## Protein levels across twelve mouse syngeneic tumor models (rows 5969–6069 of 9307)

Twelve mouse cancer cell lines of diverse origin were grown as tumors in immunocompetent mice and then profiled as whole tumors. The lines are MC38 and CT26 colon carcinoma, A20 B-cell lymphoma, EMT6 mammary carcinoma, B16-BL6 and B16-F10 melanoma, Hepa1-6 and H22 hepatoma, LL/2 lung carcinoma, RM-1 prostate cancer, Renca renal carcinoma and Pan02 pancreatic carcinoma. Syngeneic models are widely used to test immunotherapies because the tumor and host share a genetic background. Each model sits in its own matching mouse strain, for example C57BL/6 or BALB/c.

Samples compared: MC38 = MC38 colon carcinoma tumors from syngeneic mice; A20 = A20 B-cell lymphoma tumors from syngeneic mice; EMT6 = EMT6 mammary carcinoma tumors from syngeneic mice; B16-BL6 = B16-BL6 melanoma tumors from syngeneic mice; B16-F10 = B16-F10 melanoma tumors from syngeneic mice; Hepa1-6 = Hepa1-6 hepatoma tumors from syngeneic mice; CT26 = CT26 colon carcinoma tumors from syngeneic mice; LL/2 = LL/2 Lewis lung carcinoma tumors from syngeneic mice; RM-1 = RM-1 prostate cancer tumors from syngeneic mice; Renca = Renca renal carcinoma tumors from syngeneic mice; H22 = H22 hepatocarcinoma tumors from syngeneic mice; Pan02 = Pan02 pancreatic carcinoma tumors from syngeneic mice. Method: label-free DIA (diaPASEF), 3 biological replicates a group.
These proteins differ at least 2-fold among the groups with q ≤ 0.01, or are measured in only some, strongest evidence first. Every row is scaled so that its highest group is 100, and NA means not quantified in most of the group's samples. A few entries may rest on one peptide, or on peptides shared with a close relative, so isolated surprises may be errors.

| gene | MC38 | A20 | EMT6 | B16-BL6 | B16-F10 | Hepa1-6 | CT26 | LL/2 | RM-1 | Renca | H22 | Pan02 |
| --- | --- | --- | --- | --- | --- | --- | --- | --- | --- | --- | --- | --- |
| Slc45a4 | 100 | 77 | 35 | 52 | 61 | 20 | 96 | 62 | 30 | 34 | 32 | 54 |
| Ahctf1 | 50 | 100 | 41 | 54 | 76 | 71 | 55 | 65 | 73 | 32 | 53 | 40 |
| Grhpr | 51 | 70 | 33 | 61 | 38 | 86 | 32 | 47 | 49 | 64 | 100 | 41 |
| Mppe1 | 29 | 48 | 89 | 95 | 100 | 25 | 27 | 55 | 71 | 46 | 88 | 85 |
| Capzb | 82 | 91 | 100 | 50 | 43 | 81 | 53 | 73 | 70 | 83 | 76 | 93 |
| Dync1i2 | 76 | 37 | 97 | 61 | 57 | 75 | 76 | 69 | 46 | 100 | 71 | 78 |
| Kdm4c | 27 | 93 | 42 | 87 | 79 | 100 | 61 | 42 | 54 | 45 | 76 | 40 |
| Clasp2 | 95 | 98 | 55 | 100 | 76 | 63 | 47 | 73 | 48 | 42 | 80 | 66 |
| Ensa | 23 | 22 | 77 | 29 | 18 | 14 | 31 | 18 | 32 | 100 | 35 | 19 |
| Rbm28 | 67 | 77 | 45 | 71 | 85 | 46 | 77 | 100 | 54 | 37 | 41 | 31 |
| Mef2c | NA | 100 | NA | 4 | 11 | NA | 24 | NA | NA | NA | NA | NA |
| Spry1 | 10 | NA | 81 | 60 | 80 | 100 | NA | 25 | 30 | 16 | 27 | 84 |
| Nsun5 | 54 | 85 | 43 | 47 | 55 | 73 | 100 | 81 | 68 | 38 | 75 | 35 |
| Kpna4 | 33 | 37 | 61 | 37 | 43 | 51 | 61 | 68 | 100 | 35 | 69 | 50 |
| Cyp2u1 | NA | NA | 21 | 56 | 100 | NA | NA | 72 | NA | 5 | 9 | 40 |
| Masp2 | 17 | 17 | 64 | 39 | 30 | 38 | 22 | 10 | 24 | 16 | 100 | 37 |
| Fkbp3 | 40 | 74 | 58 | 95 | 69 | 59 | 41 | 100 | 84 | 36 | 58 | 70 |
| Xiap | 98 | 66 | 26 | 72 | 54 | 88 | 100 | 86 | 72 | 63 | 78 | 87 |
| Rpp40 | 48 | 60 | 47 | 57 | 51 | 59 | 69 | 70 | 50 | 38 | 100 | 40 |
| Cap2 | 47 | 39 | 54 | 25 | 24 | 55 | 42 | 32 | 28 | 55 | 55 | 100 |
| Mfsd6 | 15 | NA | 22 | 81 | 100 | 57 | 27 | 23 | NA | 74 | 17 | 24 |
| Hps3 | 100 | 68 | 59 | 92 | 83 | 69 | 49 | 75 | 35 | 90 | 79 | 56 |
| Mrps21 | 73 | 86 | 36 | 67 | 100 | 66 | 59 | 66 | 78 | 91 | 48 | 42 |
| Slc35a1 | 62 | 36 | 34 | 56 | 100 | 57 | 57 | 45 | 50 | 81 | 48 | 40 |
| Homer1 | 76 | 42 | 79 | 74 | 84 | 80 | 26 | 75 | 38 | 34 | 100 | 79 |
| Dtna | 28 | NA | 23 | 99 | 51 | 20 | 100 | NA | 33 | 9 | 20 | 70 |
| Hdac10 | 38 | 95 | 39 | 64 | 53 | 35 | 100 | 48 | 39 | 74 | 43 | 84 |
| Celsr2 | NA | NA | NA | 24 | 60 | NA | NA | NA | NA | 100 | NA | 10 |
| Nubp2 | 75 | 69 | 38 | 56 | 61 | 54 | 54 | 51 | 34 | 100 | 45 | 43 |
| Bicc1 | NA | NA | 36 | 9 | NA | 47 | NA | NA | NA | 99 | 34 | 100 |
| Srsf3 | 83 | 100 | 56 | 70 | 85 | 47 | 64 | 73 | 79 | 41 | 37 | 64 |
| Nuf2 | 40 | 69 | 45 | 47 | 39 | 34 | 100 | 82 | 51 | 45 | 80 | 33 |
| Emsy | 41 | 50 | 39 | 60 | 100 | 52 | 32 | 42 | 65 | 44 | 59 | 31 |
| Cactin | 56 | 100 | 37 | 48 | 55 | 43 | 47 | 58 | 60 | 63 | 35 | 38 |
| Sf3a3 | 62 | 100 | 54 | 56 | 67 | 57 | 59 | 69 | 75 | 41 | 54 | 54 |
| Csf2ra | 78 | 68 | 100 | 18 | 28 | 39 | 63 | 69 | 23 | 53 | 56 | 71 |
| Atn1 | 82 | 25 | 45 | 100 | 83 | 78 | 74 | 54 | 57 | 39 | 94 | 67 |
| Timm44 | 85 | 100 | 59 | 82 | 98 | 79 | 98 | 63 | 60 | 79 | 44 | 42 |
| Farsb | 73 | 100 | 94 | 42 | 40 | 94 | 81 | 71 | 65 | 90 | 83 | 62 |
| Clec1a | 5 | NA | NA | 9 | 8 | 20 | NA | 100 | 20 | NA | NA | NA |
| Ercc5 | 29 | 33 | 52 | 75 | 73 | 100 | 63 | 55 | 50 | 59 | 42 | 61 |
| Uqcr11 | 47 | 42 | 35 | 100 | 78 | 23 | 39 | 29 | 34 | 22 | 40 | 24 |
| Cfp | 47 | 59 | 100 | 29 | 26 | 41 | 63 | 83 | 32 | 97 | 73 | 54 |
| Nudcd2 | 36 | 59 | 48 | 68 | 61 | 76 | 52 | 50 | 100 | 51 | 84 | 54 |
| Papola | 58 | 86 | 66 | 66 | 53 | 74 | 51 | 97 | 87 | 38 | 100 | 85 |
| Ube2a | 51 | 96 | 29 | 41 | 34 | 51 | 47 | 70 | 43 | 46 | 100 | 46 |
| Cenpq | 72 | 100 | 51 | 43 | 42 | 33 | 84 | 90 | 44 | 79 | 60 | 39 |
| Fn3krp | 60 | 27 | 40 | 55 | 41 | 54 | 45 | 67 | 39 | 88 | 100 | 60 |
| Glrx2 | 68 | 87 | 33 | 62 | 59 | 52 | 63 | 100 | 69 | 46 | 29 | 54 |
| Lhpp | 35 | 43 | 15 | 70 | 54 | 79 | NA | 24 | NA | 100 | 16 | 43 |
| Q9D7E4 | 36 | 45 | 56 | 75 | 100 | 30 | 46 | 60 | 52 | 43 | 34 | 58 |
| Yaf2 | 31 | 37 | 39 | 56 | 45 | 100 | 31 | 23 | 75 | 32 | 45 | 38 |
| Chuk | 83 | 100 | 76 | 55 | 55 | 60 | 65 | 53 | 37 | 55 | 43 | 55 |
| Pabpn1 | 37 | 100 | 54 | 57 | 68 | 43 | 61 | 53 | 84 | 49 | 47 | 42 |
| Ergic3 | 50 | 40 | 44 | 79 | 100 | 39 | 45 | 88 | 45 | 82 | 35 | 42 |
| Nfam1 | 100 | 31 | 87 | NA | 19 | 30 | 68 | 90 | 33 | 69 | 60 | 93 |
| Cd300c2 | 6 | NA | 100 | NA | NA | 64 | 19 | 24 | NA | 54 | NA | 9 |
| Ift43 | 47 | NA | 55 | 100 | 89 | 21 | 35 | 47 | 58 | 61 | 52 | 90 |
| Mrpl58 | 72 | 70 | 32 | 86 | 100 | 49 | 53 | 59 | 62 | 52 | 41 | 36 |
| Pcnx1 | 24 | NA | 39 | 98 | 100 | 25 | NA | NA | 23 | 31 | 4 | 54 |
| Arhgdia | 69 | 56 | 50 | 55 | 34 | 100 | 57 | 67 | 77 | 71 | 94 | 86 |
| Wdr91 | 58 | 55 | 50 | 64 | 100 | 51 | 46 | 59 | 41 | 47 | 50 | 62 |
| Bend3 | 47 | 100 | 32 | 44 | 58 | 38 | 31 | 45 | 44 | 39 | 36 | 29 |
| Nipa2 | 54 | 33 | 50 | 61 | 100 | 41 | 36 | 47 | 21 | 55 | 31 | 30 |
| Mettl1 | 67 | 58 | 48 | 72 | 50 | 100 | 77 | 95 | 63 | 47 | 65 | 39 |
| Ptgr3 | 47 | 38 | 41 | 41 | 40 | 64 | 75 | 90 | 100 | 47 | 56 | 71 |
| Zfyve1 | 49 | 40 | 63 | 63 | 58 | 55 | 43 | 43 | 71 | 72 | 42 | 100 |
| Gfod2 | 22 | 21 | 36 | 23 | 19 | 100 | 22 | 26 | 23 | 71 | 25 | 46 |
| Arl11 | 45 | 26 | 96 | 73 | 66 | 62 | 44 | 62 | 30 | 100 | 84 | 82 |
| Grpel1 | 59 | 67 | 76 | 66 | 59 | 45 | 100 | 44 | 55 | 37 | 69 | 38 |
| Tmx3 | 64 | 100 | 98 | 88 | 95 | 45 | 97 | 84 | 80 | 79 | 33 | 71 |
| Dcun1d1 | 63 | 81 | 80 | 62 | 37 | 78 | 62 | 99 | 82 | 82 | 100 | 80 |
| Prpsap2 | 62 | 100 | 57 | 58 | 38 | 33 | 56 | 65 | 56 | 44 | 98 | 52 |
| Erbb2 | 71 | 40 | 53 | 45 | 51 | 60 | 44 | 47 | 35 | 53 | 27 | 100 |
| Vps35l | 71 | 41 | 53 | 63 | 42 | 69 | 65 | 57 | 51 | 100 | 57 | 83 |
| Gtf2h3 | 63 | 100 | 36 | 34 | 70 | 83 | 50 | 39 | 81 | 54 | 51 | 42 |
| Mb21d2 | 61 | 24 | 67 | 63 | 42 | 86 | 95 | 20 | 100 | 33 | 45 | 50 |
| Ntn1 | 50 | NA | 44 | NA | 14 | 19 | 45 | 100 | 35 | 25 | NA | 33 |
| Bag1 | 56 | 84 | 57 | 43 | 43 | 100 | 52 | 60 | 62 | 52 | 82 | 77 |
| Mettl6 | 43 | 82 | 52 | 32 | 27 | 43 | 50 | 32 | 59 | 100 | 42 | 42 |
| Smndc1 | 31 | 65 | 36 | 58 | 49 | 29 | 35 | 33 | 100 | 43 | 61 | 29 |
| Tox4 | 29 | 37 | 38 | 45 | 44 | 75 | 31 | 39 | 100 | 44 | 68 | 29 |
| Snx27 | 53 | 44 | 62 | 60 | 41 | 47 | 52 | 68 | 75 | 100 | 67 | 49 |
| Crlf2 | 79 | 66 | 73 | 28 | 18 | 35 | 100 | 43 | 24 | 60 | 63 | 92 |
| Mrps28 | 72 | 81 | 36 | 73 | 100 | 71 | 74 | 67 | 63 | 86 | 62 | 45 |
| Mapk9 | 50 | 58 | 69 | 85 | 55 | 96 | 60 | 100 | 82 | 39 | 93 | 86 |
| Plekhb2 | 56 | 34 | 59 | 65 | 100 | 24 | 65 | 62 | 53 | 77 | 65 | 51 |
| Cmtm7 | 75 | 86 | 100 | 82 | 63 | 37 | 67 | 92 | 34 | 53 | 86 | 70 |
| Znf330 | 93 | 90 | 98 | 78 | 44 | 91 | 100 | 40 | 86 | 80 | 85 | 59 |
| Acox2 | 10 | NA | NA | 42 | 40 | 93 | NA | NA | NA | 100 | NA | 12 |
| Xrcc4 | 68 | 54 | 37 | 74 | 56 | 48 | 60 | 48 | 47 | 50 | 100 | 47 |
| Cryzl1 | 91 | 43 | 66 | 59 | 42 | 55 | 70 | 53 | 69 | 100 | 40 | 66 |
| Irf6 | NA | NA | NA | NA | NA | 100 | NA | NA | NA | NA | NA | 11 |
| Cobl | NA | NA | NA | NA | NA | 100 | NA | 7 | NA | 23 | 3 | 15 |
| Brap | 52 | 90 | 86 | 44 | 45 | 48 | 100 | 44 | 66 | 89 | 86 | 82 |
| Pfn1 | 73 | 93 | 92 | 43 | 37 | 80 | 56 | 72 | 96 | 66 | 71 | 100 |
| Nedd1 | 54 | 50 | 58 | 68 | 45 | 100 | 67 | 51 | 53 | 60 | 53 | 37 |
| Ctso | 29 | 48 | 56 | 45 | 32 | 34 | 37 | 62 | 100 | 65 | 19 | 68 |
| Rad51c | 53 | 100 | 43 | 70 | 50 | NA | 52 | 38 | 28 | 98 | 72 | 49 |
| Fam20b | 32 | 51 | 48 | 65 | 78 | 59 | 73 | 69 | 64 | 100 | 43 | 65 |
| Tonsl | 73 | 100 | 40 | 72 | 79 | 40 | 54 | 74 | 51 | 54 | 72 | 34 |